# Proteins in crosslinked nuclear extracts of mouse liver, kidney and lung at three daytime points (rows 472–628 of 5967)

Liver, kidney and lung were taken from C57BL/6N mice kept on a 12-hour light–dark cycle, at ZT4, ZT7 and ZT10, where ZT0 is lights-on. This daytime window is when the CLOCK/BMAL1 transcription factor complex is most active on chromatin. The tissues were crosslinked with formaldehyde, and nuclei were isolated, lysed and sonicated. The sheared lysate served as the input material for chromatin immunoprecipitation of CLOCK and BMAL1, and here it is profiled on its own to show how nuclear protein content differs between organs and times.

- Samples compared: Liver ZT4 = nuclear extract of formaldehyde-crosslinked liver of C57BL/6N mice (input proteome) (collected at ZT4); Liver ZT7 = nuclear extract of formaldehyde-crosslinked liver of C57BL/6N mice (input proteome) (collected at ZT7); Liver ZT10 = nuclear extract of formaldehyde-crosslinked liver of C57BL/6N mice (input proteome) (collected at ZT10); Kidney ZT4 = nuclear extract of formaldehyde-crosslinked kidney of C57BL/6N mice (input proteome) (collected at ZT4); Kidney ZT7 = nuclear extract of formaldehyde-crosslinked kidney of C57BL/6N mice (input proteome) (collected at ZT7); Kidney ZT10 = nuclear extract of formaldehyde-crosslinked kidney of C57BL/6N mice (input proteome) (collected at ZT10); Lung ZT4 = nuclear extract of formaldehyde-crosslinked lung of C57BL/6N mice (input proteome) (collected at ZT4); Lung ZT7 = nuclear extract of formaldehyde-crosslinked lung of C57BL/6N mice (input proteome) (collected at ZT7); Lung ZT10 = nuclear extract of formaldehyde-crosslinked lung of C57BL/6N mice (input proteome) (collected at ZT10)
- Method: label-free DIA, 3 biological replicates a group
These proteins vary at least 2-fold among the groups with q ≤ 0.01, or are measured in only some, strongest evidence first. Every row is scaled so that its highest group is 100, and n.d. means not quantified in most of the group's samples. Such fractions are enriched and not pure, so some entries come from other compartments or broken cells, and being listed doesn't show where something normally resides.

gene	protein name	Liver ZT4	Liver ZT7	Liver ZT10	Kidney ZT4	Kidney ZT7	Kidney ZT10	Lung ZT4	Lung ZT7	Lung ZT10
Anxa6	Annexin A6	36	18	46	9	7	14	76	100	89
Lsr	Lipolysis-stimulated lipoprotein receptor	59	100	86	21	18	13	8	9	9
Acy3	N-acyl-aromatic-L-amino acid amidohydrolase (carboxylate-forming)	5	5	8	96	100	40	n.d.	n.d.	n.d.
Gp1ba	Platelet glycoprotein Ib alpha chain	2	n.d.	n.d.	n.d.	n.d.	n.d.	51	86	100
Chil3	Chitinase-like protein 3	n.d.	2	3	8	3	2	100	29	12
Pdgfrb	Platelet-derived growth factor receptor beta	10	9	n.d.	24	24	22	89	93	100
Slc3a1	Amino acid transporter heavy chain SLC3A1	n.d.	4	3	63	79	100	n.d.	n.d.	n.d.
Serpinh1	Serpin H1	8	11	6	26	18	22	79	100	79
Ebp	3-beta-hydroxysteroid-Delta(8),Delta(7)-isomerase	73	72	100	7	5	20	7	6	5
Gsta2	Glutathione S-transferase A2	4	3	8	77	48	100	1	3	<1
Impa1	Inositol monophosphatase 1	5	9	11	19	27	37	73	100	40
Bgn	Biglycan	7	6	5	35	21	13	80	84	100
Atp6v1g1	V-type proton ATPase subunit G 1	6	4	7	100	65	43	13	14	7
Tjp2	Tight junction protein 2	20	24	12	12	14	9	75	65	100
Galt	Galactose-1-phosphate uridylyltransferase	64	75	100	23	21	41	13	18	8
Idh1	Isocitrate dehydrogenase [NADP] cytoplasmic	77	57	100	58	56	58	10	15	7
Acaa1a	3-ketoacyl-CoA thiolase A, peroxisomal	96	62	100	29	50	25	11	12	11
Mtco1	Cytochrome c oxidase subunit 1	18	13	23	22	25	100	8	9	5
Unc80	Protein unc-80 homolog	n.d.	n.d.	n.d.	4	5	7	88	54	100
Neu1	Sialidase-1	9	6	6	100	98	96	5	9	6
Emilin1	EMILIN-1	14	14	7	14	28	6	55	62	100
Mapk3	Mitogen-activated protein kinase 3	11	12	16	21	22	32	91	100	89
Scel	Sciellin	n.d.	n.d.	n.d.	9	7	6	65	68	100
Dynll1	Dynein light chain 1, cytoplasmic	8	11	7	24	23	38	100	90	87
Amt	Aminomethyltransferase, mitochondrial	69	51	100	44	39	81	7	10	6
Gp9	Platelet glycoprotein IX	1	n.d.	n.d.	3	n.d.	n.d.	60	100	66
Lap3	Cytosol aminopeptidase	56	31	100	66	64	54	8	13	8
Tmsb4x/Tmsb10	Thymosin beta-4	6	2	8	10	7	4	73	100	41
Zfp185	Isoform of Q62394, Zinc finger protein 185	n.d.	5	n.d.	100	73	40	53	46	59
Ankrd13a	Ankyrin repeat domain-containing protein 13A	9	12	12	24	25	35	100	93	70
Egfr	Epidermal growth factor receptor	52	100	95	7	7	7	11	13	11
Nebl	LIM zinc-binding domain-containing Nebulette	n.d.	n.d.	n.d.	15	13	5	87	100	91
Mpp1	55 kDa erythrocyte membrane protein	12	10	11	95	100	68	33	35	28
Pon3	Serum paraoxonase/lactonase 3	56	41	79	7	5	10	75	100	74
Tor3a	Torsin-3A	9	9	7	34	15	21	94	100	66
Chchd6	MICOS complex subunit Mic25	13	5	10	100	65	66	23	27	22
Nadk2	NAD kinase 2, mitochondrial	79	40	100	30	30	64	9	10	9
Bckdhb	2-oxoisovalerate dehydrogenase subunit beta, mitochondrial	68	60	100	24	22	40	7	6	5
Myo1c	Unconventional myosin-Ic	4	6	6	9	10	14	71	71	100
Sparc	SPARC	8	6	4	9	6	6	94	100	72
Ano6	Anoctamin-6	6	6	8	19	19	41	88	93	100
Plec	Plectin	32	33	24	10	11	9	68	57	100
Patj	InaD-like protein	15	16	11	31	36	30	84	86	100
Dynlt1	Dynein light chain Tctex-type 1	6	6	10	52	41	47	79	90	100
Nat8f3	N-acetyltransferase family 8 member 3	3	6	6	59	66	100	3	3	3
Atp6v1c1	V-type proton ATPase subunit C 1	12	9	15	68	83	100	18	20	18
Bdh2	Dehydrogenase/reductase SDR family member 6	3	n.d.	5	45	47	100	n.d.	n.d.	n.d.
Gpt2	Alanine aminotransferase 2	52	35	100	5	4	10	n.d.	11	n.d.
Rras2	Ras-related protein R-Ras2	8	11	13	34	27	42	72	100	92
Lmod1	Leiomodin-1	17	4	n.d.	27	25	40	92	85	100
Gne	Bifunctional UDP-N-acetylglucosamine 2-epimerase/N-acetylmannosamine kinase	47	79	100	3	5	7	4	4	5
Atp5mg	ATP synthase F(0) complex subunit g, mitochondrial	21	8	37	51	31	100	10	12	7
Anxa4	Annexin A4	14	7	19	20	15	20	62	100	56
Steap4	Metalloreductase STEAP4	61	96	100	3	4	n.d.	16	14	8
Egfl7	Epidermal growth factor-like protein 7	4	6	7	17	43	9	86	48	100
Spta1	Spectrin alpha chain, erythrocytic 1	9	13	10	24	26	8	100	89	85
Pard3b	Partitioning defective 3 homolog B	6	14	5	54	69	34	77	64	100
Adamts1	A disintegrin and metalloproteinase with thrombospondin motifs 1	78	100	91	n.d.	n.d.	n.d.	4	4	4
Cyp4b1	Cytochrome P450 4B1	3	4	5	84	100	17	58	64	69
Specc1	Cytospin-B	10	9	7	42	49	26	70	70	100
App	Amyloid-beta precursor protein	6	8	7	76	60	35	98	100	88
Pc	Pyruvate carboxylase, mitochondrial	80	51	100	34	55	49	8	7	6
Pdp1	[Pyruvate dehydrogenase [acetyl-transferring]]-phosphatase 1, mitochondrial	12	9	11	66	49	59	100	95	94
Ifitm3	Interferon-induced transmembrane protein 3	15	19	26	15	9	5	67	100	61
Cycs	Cytochrome c, somatic	41	37	27	100	49	36	7	6	5
Pard6b	Partitioning defective 6 homolog beta	9	13	7	36	35	23	90	89	100
Coasy	Bifunctional coenzyme A synthase	70	63	100	64	88	90	9	9	7
Itgb1	Integrin beta-1	8	8	5	28	24	8	95	100	77
Gstm5	Glutathione S-transferase Mu 5	7	5	14	50	53	100	17	25	12
Gas6	Growth arrest-specific protein 6	100	41	n.d.	n.d.	n.d.	1	1	2	1
Bpnt1	3'(2'),5'-bisphosphate nucleotidase 1	13	19	38	80	100	97	12	12	8
Vamp3	Vesicle-associated membrane protein 3	8	7	9	15	13	12	100	53	81
Alcam	CD166 antigen	23	25	20	16	11	5	97	100	58
Akr1c18	Aldo-keto reductase family 1 member C18	28	22	69	24	4	100	n.d.	n.d.	n.d.
Ppl	Periplakin	15	12	9	18	15	11	75	71	100
Epn2	Epsin-2	10	9	6	19	20	9	83	78	100
Gbe1	1,4-alpha-glucan-branching enzyme	44	42	100	5	6	11	5	5	4
Shank3	SH3 and multiple ankyrin repeat domains protein 3	9	11	7	16	16	13	67	71	100
Hspb1	Heat shock protein beta-1	4	6	5	20	13	8	90	100	65
Atp5mj	ATP synthase F(0) complex subunit j, mitochondrial	30	38	35	35	50	100	6	5	5
Cebpa	CCAAT/enhancer-binding protein alpha	70	100	37	4	5	n.d.	10	7	7
Vwa8	von Willebrand factor A domain-containing protein 8	74	55	74	68	96	100	8	7	7
Nmnat1	Nicotinamide/nicotinic acid mononucleotide adenylyltransferase 1	73	100	65	42	39	59	8	8	11
Ethe1	Persulfide dioxygenase ETHE1, mitochondrial	61	30	56	100	93	52	8	11	6
Was	Actin nucleation-promoting factor WAS	9	14	10	n.d.	7	5	51	100	74
Tpm4	Tropomyosin alpha-4 chain	7	6	5	31	24	11	96	100	81
Atp2a3	Sarcoplasmic/endoplasmic reticulum calcium ATPase 3	9	4	20	6	4	8	92	86	100
Parva	Alpha-parvin	10	14	10	35	36	17	85	100	85
Enpep	Glutamyl aminopeptidase	9	8	11	25	28	33	100	99	75
Abcg2	Broad substrate specificity ATP-binding cassette transporter ABCG2	3	8	5	21	33	100	6	6	7
Vsnl1	Visinin-like protein 1	n.d.	n.d.	n.d.	4	n.d.	n.d.	84	100	76
Hspg2	Basement membrane-specific heparan sulfate proteoglycan core protein	10	10	9	21	39	7	53	28	100
Arxes1/Arxes2	Adipocyte-related X-chromosome expressed sequence 1	n.d.	n.d.	n.d.	15	4	21	92	100	94
Q5EBG8	Uncharacterized protein C1orf50 homolog	100	94	61	23	19	11	7	8	5
Plekha7	Pleckstrin homology domain-containing family A member 7	29	27	18	66	100	61	14	9	21
Magi2	Membrane-associated guanylate kinase, WW and PDZ domain-containing protein 2	44	37	23	14	17	10	84	68	100
Tjp1	Tight junction protein 1	22	22	12	16	16	9	70	62	100
Auh	Methylglutaconyl-CoA hydratase, mitochondrial	22	15	25	78	61	100	12	15	11
Snca	Alpha-synuclein	6	12	13	14	15	4	78	100	39
Mturn	Maturin	n.d.	4	n.d.	100	100	46	25	32	19
H2-D1	H-2 class I histocompatibility antigen, D-B alpha chain	25	17	21	14	12	7	87	100	78
Slc4a1	Band 3 anion transport protein	6	6	10	11	13	13	99	100	82
Ighg2b	Immunoglobulin heavy constant gamma 2B	8	5	18	100	4	12	41	39	40
Acp5	Tartrate-resistant acid phosphatase type 5	85	100	77	23	20	19	10	8	7
Cyp2f2	Cytochrome P450 2F2	49	87	82	1	7	8	88	100	71
Msra	Mitochondrial peptide methionine sulfoxide reductase	49	30	52	100	61	86	8	17	8
Cyp2s1	Cytochrome P450 2S1	n.d.	5	4	14	13	36	95	100	93
Plcd1	1-phosphatidylinositol 4,5-bisphosphate phosphodiesterase delta-1	8	n.d.	8	28	30	46	82	100	79
Plekhg3	Pleckstrin homology domain-containing family G member 3	21	19	16	92	100	66	10	9	11
Serinc3	Serine incorporator 3	3	n.d.	5	9	11	20	100	71	49
Lyz1	Lysozyme C-1	n.d.	n.d.	5	13	9	10	64	100	55
Coq9	Ubiquinone biosynthesis protein COQ9, mitochondrial	12	13	27	100	60	42	7	6	3
Acot13	Acyl-coenzyme A thioesterase 13	54	15	33	100	61	90	11	10	6
Rdh11	Retinol dehydrogenase 11	86	90	100	8	5	18	16	17	17
Gss	Glutathione synthetase	17	11	27	91	95	100	11	13	9
Sparcl1	SPARC-like protein 1	3	4	n.d.	5	4	2	86	100	63
Inf2	Inverted formin-2	66	68	65	9	10	10	78	81	100
F5	Coagulation factor V	19	21	19	7	n.d.	6	60	94	100
Mdh1	Malate dehydrogenase, cytoplasmic	22	16	37	100	89	48	13	17	9
Atp6v1b2	V-type proton ATPase subunit B, brain isoform	8	6	13	52	77	100	21	26	21
Slc38a3	Sodium-coupled neutral amino acid transporter 3	40	57	100	2	n.d.	5	n.d.	n.d.	n.d.
Mmrn2	Multimerin-2	10	16	7	100	94	30	68	85	92
Acads	Short-chain specific acyl-CoA dehydrogenase, mitochondrial	61	37	100	56	64	75	9	11	8
Dhfr	Dihydrofolate reductase	47	32	61	100	76	60	12	13	5
Acot8	Acyl-coenzyme A thioesterase 8	13	21	21	51	49	100	7	8	7
Pex1	Peroxisomal ATPase PEX1	87	82	100	37	56	56	9	8	8
Shpk	Sedoheptulokinase	52	36	100	31	41	26	8	10	n.d.
Acbd5	Acyl-CoA-binding domain-containing protein 5	100	87	55	28	24	10	7	8	7
Kctd12	BTB/POZ domain-containing protein KCTD12	9	12	9	27	32	28	77	100	60
Gucy1b1	Guanylate cyclase soluble subunit beta-1	5	8	6	6	6	12	77	88	100
Gnao1	Guanine nucleotide-binding protein G(o) subunit alpha	n.d.	n.d.	n.d.	5	5	6	85	100	99
Cth	Cystathionine gamma-lyase	30	19	100	12	13	27	3	<1	n.d.
Esyt1	Extended synaptotagmin-1	17	14	17	13	10	14	100	97	98
Ppp3ca	Protein phosphatase 3 catalytic subunit alpha	10	10	18	19	17	22	96	100	88
Sorbs2	Sorbin and SH3 domain-containing protein 2	86	100	59	60	58	20	11	7	11
Prdx6	Peroxiredoxin-6	23	13	27	12	8	5	70	100	40
Fga	Fibrinogen alpha chain	19	23	16	23	16	8	63	69	100
Fhod1	FH1/FH2 domain-containing protein 1	7	10	9	8	11	19	60	76	100
Fahd2a	Oxaloacetate tautomerase Fahd2a, mitochondrial	34	15	46	78	74	100	8	14	9
Pfkp	ATP-dependent 6-phosphofructokinase, platelet type	3	6	6	32	37	100	38	42	37
Gulo	L-gulonolactone oxidase	46	52	100	n.d.	n.d.	<1	n.d.	85	n.d.
Gnaq	Guanine nucleotide-binding protein G(q) subunit alpha	8	8	8	17	15	41	83	100	85
Ca8	Carbonic anhydrase-related protein	70	31	88	7	5	9	38	100	52
Qdpr	Dihydropteridine reductase	66	42	100	60	42	39	13	19	8
Rab3ip	Rab-3A-interacting protein	10	11	15	87	100	83	14	8	7
Tysnd1	Peroxisomal leader peptide-processing protease	89	88	100	56	89	82	9	8	10
Lxn	Latexin	n.d.	n.d.	n.d.	10	9	7	90	100	55
Mrpl22	Large ribosomal subunit protein uL22m	52	31	68	75	41	100	12	13	10
Cdc42bpg	Serine/threonine-protein kinase MRCK gamma	7	7	6	11	18	19	71	68	100
Clpx	ATP-dependent clpX-like chaperone, mitochondrial	100	62	96	57	57	65	14	17	11
Arhgef2	Rho guanine nucleotide exchange factor 2	11	12	9	34	33	52	86	81	100
Plscr3	Phospholipid scramblase 3	6	3	7	13	10	16	72	66	100
Ggcx	Vitamin K-dependent gamma-carboxylase	69	100	97	4	4	11	15	17	18
Fech	Ferrochelatase, mitochondrial	100	59	89	55	45	48	15	12	11
Trps1	Zinc finger transcription factor Trps1	n.d.	81	100	24	29	23	6	6	7
Prkd2	Serine/threonine-protein kinase D2	18	15	15	7	8	10	76	67	100
Hpd	4-hydroxyphenylpyruvate dioxygenase	43	27	100	1	<1	4	n.d.	2	n.d.